**Heart lipids across two mouse models of hypertrophic cardiomyopathy and their controls**

Hearts were compared from mice carrying either the R403Q mutation in myosin heavy chain or the R92W mutation in cardiac troponin T, together with control mice for each model. Both mutations cause hypertrophic cardiomyopathy in people, with the troponin T mutation linked to sudden death and the myosin mutation to a broader spectrum including heart failure. All mice received saline, and hearts were frozen within seconds of excision before negative-ion LC-MS lipid profiling.

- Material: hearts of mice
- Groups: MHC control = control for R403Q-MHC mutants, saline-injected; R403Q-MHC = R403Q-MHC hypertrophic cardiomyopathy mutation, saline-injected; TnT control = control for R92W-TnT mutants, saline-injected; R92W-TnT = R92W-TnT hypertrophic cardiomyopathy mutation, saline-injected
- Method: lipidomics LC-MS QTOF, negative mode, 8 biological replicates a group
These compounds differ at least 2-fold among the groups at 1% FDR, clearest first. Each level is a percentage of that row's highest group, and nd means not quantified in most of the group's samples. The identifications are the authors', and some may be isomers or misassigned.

PG 44:11: MHC control = 33, R403Q-MHC = 37, TnT control = 33, R92W-TnT = 100; Cer 42:0: MHC control = 28, R403Q-MHC = 26, TnT control = 29, R92W-TnT = 100; CL 18:2_18:2_18:2_22:6: MHC control = 96, R403Q-MHC = 85, TnT control = 100, R92W-TnT = 28; PC O-38:6: MHC control = 100, R403Q-MHC = 100, TnT control = 98, R92W-TnT = 49; Cer 40:0;O2: MHC control = 33, R403Q-MHC = 29, TnT control = 35, R92W-TnT = 100; PC O-38:7: MHC control = 97, R403Q-MHC = 94, TnT control = 100, R92W-TnT = 50; CL 18:2_18:2_18:2_18:3: MHC control = 95, R403Q-MHC = 83, TnT control = 100, R92W-TnT = 46; PG 44:12: MHC control = 37, R403Q-MHC = 46, TnT control = 38, R92W-TnT = 100; Cer 34:2;O2: MHC control = 55, R403Q-MHC = 54, TnT control = 46, R92W-TnT = 100; Cer 34:0;O2: MHC control = 42, R403Q-MHC = 35, TnT control = 48, R92W-TnT = 100.
PG 40:6: MHC control = 83, R403Q-MHC = 83, TnT control = 100, R92W-TnT = 45; CL 18:2_22:6_18:2_22:6: MHC control = 72, R403Q-MHC = 100, TnT control = 98, R92W-TnT = 29; PC 22:6_22:6: MHC control = 82, R403Q-MHC = 100, TnT control = 90, R92W-TnT = 50; CL 18:2_20:3_18:2_22:6: MHC control = 90, R403Q-MHC = 100, TnT control = 96, R92W-TnT = 37; Cer 18:1;O2/24:0: MHC control = 48, R403Q-MHC = 59, TnT control = 56, R92W-TnT = 100; CL 18:2_20:5_18:2_22:6: MHC control = 100, R403Q-MHC = 83, TnT control = 100, R92W-TnT = 44.

Most of the lipids that vary differ in the R92W-TnT hearts. Several cardiolipins and ether-linked PCs are lower there, while a group of ceramides and the very-long polyunsaturated PG 44:11 and 44:12 are higher. R403Q-MHC hearts look much like their controls for these lipids.